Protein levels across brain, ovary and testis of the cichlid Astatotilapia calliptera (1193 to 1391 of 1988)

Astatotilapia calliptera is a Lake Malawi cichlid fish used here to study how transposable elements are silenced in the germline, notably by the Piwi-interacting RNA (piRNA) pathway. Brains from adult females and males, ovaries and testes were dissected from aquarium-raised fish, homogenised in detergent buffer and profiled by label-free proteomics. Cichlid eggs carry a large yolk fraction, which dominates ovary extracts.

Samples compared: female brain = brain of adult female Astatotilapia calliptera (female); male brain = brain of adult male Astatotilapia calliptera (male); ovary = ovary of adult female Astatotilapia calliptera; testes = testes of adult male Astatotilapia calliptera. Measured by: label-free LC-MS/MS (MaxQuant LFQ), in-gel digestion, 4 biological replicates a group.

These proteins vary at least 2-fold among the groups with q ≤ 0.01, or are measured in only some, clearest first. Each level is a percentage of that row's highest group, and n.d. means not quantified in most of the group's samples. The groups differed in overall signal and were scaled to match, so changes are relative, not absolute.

| gene | description | female brain | male brain | ovary | testes |
| --- | --- | --- | --- | --- | --- |
| echdc2 | enoyl-CoA hydratase domain-cont | 22 | n.d. | 33 | 100 |
| GLO1 | glyoxalase I | 32 | 40 | 100 | 68 |
| comtb | catechol-O-methyltransferase | 93 | 100 | n.d. | 29 |
| slmapa | sarcolemma associated protein | 38 | 43 | n.d. | 100 |
| cox6b2 | cytochrome c oxidase subunit | 58 | 32 | n.d. | 100 |
| ENSACLP00000028297.1 |  | 100 | 65 | n.d. | 39 |
| crkl | CRK like proto-oncogene, adapto | 100 | 98 | 38 | 37 |
| mdh1aa | malate dehydrogenase 1 | 100 | 94 | 40 | 38 |
| SAT2 | diamine acetyltransferase 2-lik | 100 | 77 | n.d. | 30 |
| pithd1 | PITH domain containing 1 | 31 | 29 | 100 | 36 |
| exosc7 | exosome component 7 | n.d. | 28 | n.d. | 100 |
| ENSACLP00000034937.1 |  | n.d. | 11 | 100 | 56 |
| nat16 | N-acetyltransferase 16 (putative | 88 | 100 | n.d. | 27 |
| cap2 | cyclase associated actin cytos | 100 | 89 | n.d. | 33 |
| pgm3 | phosphoglucomutase 3 | 45 | 38 | 100 | 83 |
| ENSACLP00000019577.1 |  | 97 | 100 | 27 | n.d. |
| psme3 | proteasome activator subunit 3 | 40 | 36 | 45 | 100 |
| ppp6r2a | serine/threonine-protein phospha | 44 | 47 | n.d. | 100 |
| zgc:103438 |  | 32 | 31 | n.d. | 100 |
| C16orf70 | chromosome 7 C16orf70 homolo | 76 | 100 | n.d. | 43 |
| rps24 | ribosomal protein S24 | 29 | 42 | 100 | 95 |
| thumpd3 | THUMP domain containing 3 | 41 | 44 | n.d. | 100 |
| pnpo | pyridoxamine 5-phosphate oxidase | 93 | 100 | n.d. | 32 |
| C5orf51 | chromosome 12 C5orf51 homol | 29 | n.d. | n.d. | 100 |
| grb2a | growth factor receptor bound p | 100 | 97 | 63 | 38 |
| rtn4ip1 | reticulon 4 interacting prote | 39 | 40 | n.d. | 100 |
| pkma | pyruvate kinase PKM-like | 100 | 95 | 38 | 32 |
| rab5b | RAB5B, member RAS oncogene fam | 68 | 100 | 36 | 50 |
| sec31a | SEC31 homolog A, COPII coat c | 34 | 37 | n.d. | 100 |
| grhpra | glyoxylate reductase/hydroxypy | 100 | 88 | 80 | 38 |
| asl | argininosuccinate lyase | 33 | 32 | 100 | 41 |
| rabggtb | Rab geranylgeranyltransferase | 100 | 81 | 49 | 39 |
| dnah7 | dynein axonemal heavy chain 7 | 98 | 100 | n.d. | 44 |
| tmed10 | transmembrane p24 trafficking p | 29 | 27 | 47 | 100 |
| ddhd2 | DDHD domain containing 2 | 77 | 100 | 43 | 32 |
| scarb2c | lysosome membrane protein 2- | 48 | 37 | 37 | 100 |
| dip2bb | disco-interacting protein 2 ho | 100 | 88 | 80 | 39 |
| ENSACLP00000031859.1 | L-lactate dehydrogenase B chain | 78 | 86 | 100 | 39 |
| man2b1 | mannosidase, alpha, class 2B, | n.d. | n.d. | 100 | 28 |
| fam114a1 | family with sequence similar | 92 | 76 | 27 | 100 |
| copb2 | coatomer subunit beta | 40 | 38 | 72 | 100 |
| dldh | dihydrolipoamide dehydrogenase | 95 | 100 | 34 | 66 |
| rp2 | RP2 activator of ARL3 GTPase | 76 | 100 | n.d. | 29 |
| spra | sepiapterin reductase | 32 | 36 | 100 | 66 |
| psmb1 | proteasome 20S subunit beta 1 | 40 | 45 | 62 | 100 |
| clip1a | CAP-Gly domain containing li | 31 | 49 | n.d. | 100 |
| exoc8 | exocyst complex component 8 | 100 | 99 | 40 | 94 |
| dctn2 | dynactin subunit 2 | 98 | 100 | 35 | 69 |
| C11orf54 | chromosome 10 C11orf54 hom | 39 | 38 | 53 | 100 |
| mblac1 | metallo-beta-lactamase domain co | 42 | 30 | 100 | 69 |
| ganab | glucosidase II alpha subunit | 48 | 44 | 100 | 98 |
| rab24 | RAB24, member RAS oncogene fa | 37 | 44 | n.d. | 100 |
| arl8a | ADP-ribosylation factor-like pr | 100 | 85 | 65 | 41 |
| ap3d1 | adaptor related protein complex | 67 | 100 | n.d. | 35 |
| col6a2 | collagen alpha-2(VI) chain-l | n.d. | n.d. | 100 | 27 |
| arhgap35b | rho GTPase-activating pro | 59 | 100 | n.d. | 31 |
| rnaset2 | ribonuclease T2-like | n.d. | n.d. | 37 | 100 |
| neto2b | neuropilin and tolloid like 2 | 100 | 84 | n.d. | 35 |
| herc4 | HECT and RLD domain containing | 30 | 61 | n.d. | 100 |
| hnrnpaba | heterogeneous nuclear ribon | 56 | 59 | 36 | 100 |
| ddost | dolichyl-diphosphooligosaccha | 30 | 35 | 75 | 100 |
| atp6ap2 | ATPase H+ transporting acces | 100 | 54 | n.d. | 36 |
| CRIP1 | cysteine rich protein 1 | n.d. | n.d. | 100 | 32 |
| cpda | carboxypeptidase D | n.d. | n.d. | 100 | 30 |
| aglb | amylo-alpha-1, 6-glucosidase, | 95 | 100 | n.d. | 34 |
| rplp0 | ribosomal protein lateral stal | 31 | 38 | 100 | 59 |
| psmc1a | proteasome 26S subunit, ATPase 1 | 72 | 71 | 27 | 100 |
| ENSACLP00000000223.1 | myosin light polypeptide 6-like | 100 | 75 | n.d. | 34 |
| ENSACLP00000019547.1 | tropomyosin alpha-1 chain-like | 100 | 42 | n.d. | n.d. |
| psmb7 | proteasome subunit beta type-7-l | 42 | 41 | 62 | 100 |
| fn3krp | fructosamine 3 kinase related | 100 | 81 | n.d. | 33 |
| cbsa | cystathionine beta-synthase-li | 37 | 46 | 92 | 100 |
| pdlim1 | PDZ and LIM domain 1 | n.d. | n.d. | 100 | 34 |
| itgb1b | integrin beta-1-like | n.d. | n.d. | 100 | 37 |
| ENSACLP00000000246.1 | actin-related protein 3-like | 31 | 36 | 100 | 33 |
| srsf2b | serine/arginine-rich splicing fa | 70 | 63 | 100 | 31 |
| cct3 | chaperonin containing TCP1 sub | 44 | 44 | 46 | 100 |
| acat1 | acetyl-CoA acetyltransferase 1 | 79 | 74 | 36 | 100 |
| avl9 | AVL9 cell migration associated | 83 | 100 | n.d. | 40 |
| rheb | Ras homolog, mTORC1 binding | 70 | 83 | 100 | 31 |
| bcap31 | B cell receptor associated prot | 41 | 37 | 43 | 100 |
| ssbp1 | single stranded DNA binding p | 46 | 38 | 40 | 100 |
| rpl10a | ribosomal protein L10a | 40 | 46 | 100 | 79 |
| aass | aminoadipate-semialdehyde synth | 31 | 38 | 32 | 100 |
| dctn3 | dynactin subunit 3 | 100 | 98 | 33 | 67 |
| cstf2 | cleavage stimulation factor, 3 | 31 | 38 | n.d. | 100 |
| ENSACLP00000002015.1 |  | 100 | 48 | n.d. | 31 |
| kars1 | lysyl-tRNA synthetase 1 | 31 | 29 | 51 | 100 |
| sar1b | secretion associated Ras rela | 52 | 43 | 86 | 100 |
| ptprn2 | protein tyrosine phosphatase | 70 | 100 | 18 | n.d. |
| ywhaqb | 14-3-3 protein zeta-like | 100 | 72 | 30 | 40 |
| ENSACLP00000006116.1 | ADP-ribosylation factor 1-like | 100 | 89 | 78 | 38 |
| ENSACLP00000033298.1 | elongation factor 1-alpha | 30 | 39 | 41 | 100 |
| ENSACLP00000001597.1 |  | 34 | 30 | 30 | 100 |
| ENSACLP00000035221.1 |  | 100 | 95 | n.d. | 36 |
| cptp | ceramide-1-phosphate transfer pro | 94 | 100 | 42 | 53 |
| rps28 | ribosomal protein S28 | 49 | 43 | 82 | 100 |
| prcp | prolylcarboxypeptidase | n.d. | n.d. | 100 | 34 |
| rpl21 | ribosomal protein L21 | 28 | 45 | 56 | 100 |
| acaa1 | acetyl-CoA acyltransferase 1 | 46 | 32 | 51 | 100 |
| otub1b | OTU deubiquitinase, ubiquitin al | 50 | 47 | 40 | 100 |
| yars1 | tyrosyl-tRNA synthetase 1 | 77 | 70 | 29 | 100 |
| bhmt | betaine--homocysteine S-methyltr | 49 | 47 | 100 | 29 |
| rpl17 | ribosomal protein L17 | 30 | 40 | 79 | 100 |
| hnrnpl | heterogeneous nuclear ribonucle | 100 | 74 | n.d. | 35 |
| GNA13 | guanine nucleotide-binding prot | 95 | 100 | n.d. | 38 |
| dlat | dihydrolipoamide S-acetyltrans | 100 | 99 | 34 | 34 |
| dnaja2b | DnaJ heat shock protein famil | 100 | 93 | 34 | 56 |
| atp1b4 | ATPase Na+/K+ transporting fa | 100 | 55 | n.d. | n.d. |
| ppp1r21 | protein phosphatase 1 regula | 83 | 100 | n.d. | 42 |
| echs1 | enoyl CoA hydratase, short ch | 100 | 93 | 35 | 98 |
| slka | STE20 like kinase | 80 | 100 | n.d. | 38 |
| hint3 | histidine triad nucleotide bi | 65 | 100 | n.d. | 30 |
| sftpbb | prosaposin-like | 100 | 78 | n.d. | 34 |
| rpl23 | ribosomal protein L23 | 41 | 44 | 90 | 100 |
| strap | serine/threonine kinase recep | 55 | 53 | 36 | 100 |
| pabpc1a | poly(A) binding protein cytopl | 38 | 41 | n.d. | 100 |
| wdfy1 | WD repeat and FYVE domain con | 88 | 100 | 37 | 35 |
| plaa | phospholipase A2 activating prot | 35 | 38 | 48 | 100 |
| npm1a | nucleophosmin 1a | 36 | n.d. | 75 | 100 |
| ENSACLP00000030396.1 | ecto-ADP-ribosyltransferase 4-like | n.d. | n.d. | 100 | 30 |
| ASS1 | argininosuccinate synthase 1 | 55 | 100 | n.d. | 38 |
| stam | signal transducing adaptor mol | 100 | 85 | n.d. | 43 |
| acaca | acetyl-CoA carboxylase alpha | 84 | 100 | n.d. | 38 |
| UBA6 | ubiquitin like modifier activati | 36 | 44 | 40 | 100 |
| ENSACLP00000004505.1 |  | 74 | 100 | n.d. | 32 |
| meak7 | MTOR associated protein, eak-7 ho | 68 | 100 | n.d. | 38 |
| ncln | nicalin | 42 | 46 | n.d. | 100 |
| ENSACLP00000033739.1 |  | 100 | 77 | n.d. | 40 |
| PCBD2 | pterin-4 alpha-carbinolamine d | 100 | 65 | n.d. | 41 |
| TMX3 | thioredoxin related transmembran | 42 | 41 | 39 | 100 |
| ndufb11 | NADH:ubiquinone oxidoreduct | 100 | 80 | n.d. | 44 |
| khdrbs1a | KH domain-containing, RNA- | 100 | 65 | 34 | 91 |
| dlst | dihydrolipoyllysine-residue suc | 100 | 96 | n.d. | 39 |
| chchd6b | MICOS complex subunit mic25a- | 100 | 82 | n.d. | 41 |
| eci2 | enoyl-CoA delta isomerase 2 | 44 | 53 | 40 | 100 |
| s100b | S100 calcium binding protein, | 100 | 27 | n.d. | n.d. |
| si:dkey-76k16.6 | glycine N-acyltransfer | n.d. | n.d. | 100 | 41 |
| gng12a | guanine nucleotide-binding p | 100 | 66 | n.d. | 39 |
| etfa | electron transfer flavoprotein | 100 | 91 | 34 | 85 |
| ENSACLP00000034886.1 | elongation factor 2-like | 41 | 41 | 96 | 100 |
| ppp2r5eb | protein phosphatase 2, regula | 100 | 54 | n.d. | 37 |
| ndufs5 | NADH:ubiquinone oxidoreductase | 97 | 100 | n.d. | 45 |
| psma2 | proteasome 20S subunit alpha 2 | 38 | 39 | 60 | 100 |
| fth1b | ferritin, heavy subunit-like | 70 | 100 | n.d. | 40 |
| snap25a | synaptosome associated prot | 100 | 41 | n.d. | n.d. |
| fto | FTO alpha-ketoglutarate dependen | 87 | 100 | 49 | 44 |
| nploc4 | NPL4 homolog, ubiquitin recogni | 35 | 38 | 58 | 100 |
| ENSACLP00000023507.1 | cytochrome c oxidase subunit 7B, mitochondrial-l | 100 | 92 | n.d. | 41 |
| prmt1 | protein arginine methyltransfe | 45 | 36 | 35 | 100 |
| snx3 | sorting nexin 3 | 37 | 47 | 58 | 100 |
| etf1a | eukaryotic translation terminat | 34 | 38 | 39 | 100 |
| mapre3b | microtubule-associated prote | 100 | 89 | n.d. | 36 |
| PSMA6 | proteasome subunit alpha type-6 | 44 | 52 | 72 | 100 |
| pdcd6 | programmed cell death 6 | 75 | 100 | n.d. | 35 |
| ptgdsb.1 | lipocalin-like | 100 | 71 | 33 | 47 |
| lrpprc | leucine-rich pentatricopepti | 100 | 96 | n.d. | 47 |
| eif4a2 | eukaryotic translation initia | 59 | 59 | 41 | 100 |
| scarb2a | lysosome membrane protein 2 | n.d. | n.d. | 48 | 100 |
| rps5 | ribosomal protein S5 | 34 | 36 | 63 | 100 |
| zgc:114045 | arf-GAP domain and FG rep | 82 | 100 | n.d. | 38 |
| gpx4b | glutathione peroxidase 4b | 100 | 100 | 52 | 34 |
| mtx2 | metaxin 2 | 100 | 82 | n.d. | 44 |
| actr10 | actin related protein 10 | 88 | 100 | 42 | 74 |
| hnrnpr | heterogeneous nuclear ribonuc | 100 | 93 | 36 | 52 |
| ENSACLP00000028491.1 | guanine nucleotide-binding protein G(i) subunit | 82 | 100 | n.d. | 37 |
| armc1 | armadillo repeat containing 1 | 100 | 83 | n.d. | 37 |
| fbl | fibrillarin | 38 | 35 | n.d. | 100 |
| rae1 | ribonucleic acid export 1 | 39 | 49 | n.d. | 100 |
| cpox | oxygen-dependent coproporphyr | 45 | 38 | 100 | 78 |
| ttc7b | tetratricopeptide repeat domai | 100 | 92 | n.d. | 41 |
| aifm1 | apoptosis inducing factor mitoch | 98 | 100 | 36 | 93 |
| gpr108 | G protein-coupled receptor 108 | n.d. | 35 | n.d. | 100 |
| ppp2r2ab | serine/threonine-protein ph | 93 | 100 | 39 | 57 |
| sort1a | sortilin-like | 38 | 41 | 42 | 100 |
| pdlim2 | PDZ and LIM domain protein 2 | 44 | n.d. | n.d. | 100 |
| ENSACLP00000015859.1 | carcinoembryonic antigen-related cell adhesion molec | n.d. | n.d. | 100 | 34 |
| pygl | glycogen phosphorylase L | 36 | 34 | 100 | 39 |
| sf3b5 | splicing factor 3b subunit 5 | 35 | n.d. | 45 | 100 |
| erlin1 | ER lipid raft associated 1 | 44 | 43 | 100 | 90 |
| pacsin2 | protein kinase C and casein | 52 | 47 | n.d. | 100 |
| spcs1 | signal peptidase complex subun | 35 | 34 | n.d. | 100 |
| cct2 | chaperonin containing TCP1 subu | 51 | 45 | 49 | 100 |
| cpne3 | copine 3 | 97 | 100 | 80 | 36 |
| plbd1 | phospholipase B-like 1 | n.d. | n.d. | 100 | 34 |
| kpna3 | karyopherin subunit alpha 3 | 68 | 100 | n.d. | 38 |
| pdk3a | pyruvate dehydrogenase kinase | 29 | 34 | 100 | n.d. |
| thop1 | thimet oligopeptidase-like | 45 | 45 | 100 | 96 |
| sirt5 | sirtuin 5 | 42 | 38 | 56 | 100 |
| cnbpa | CCHC-type zinc finger, nucleic | 39 | 40 | 90 | 100 |
| vps26a | VPS26, retromer complex compon | 44 | 52 | 100 | 42 |
| tmem53 | transmembrane protein 53 | 45 | 43 | n.d. | 100 |
| cpsf6 | cleavage and polyadenylation s | 83 | 100 | n.d. | 46 |
| spcs3 | signal peptidase complex subun | 46 | 45 | n.d. | 100 |
| vps26b | VPS26, retromer complex compo | 100 | 71 | 62 | 45 |
| mgst3b | microsomal glutathione S-transf | 55 | 43 | 42 | 100 |
| cyb5r3 | NADH-cytochrome b5 reductase | 41 | 45 | 41 | 100 |
| zmpste24 | zinc metallopeptidase STE2 | 49 | 39 | 61 | 100 |
| naxe | NAD(P)HX epimerase | 51 | 44 | 91 | 100 |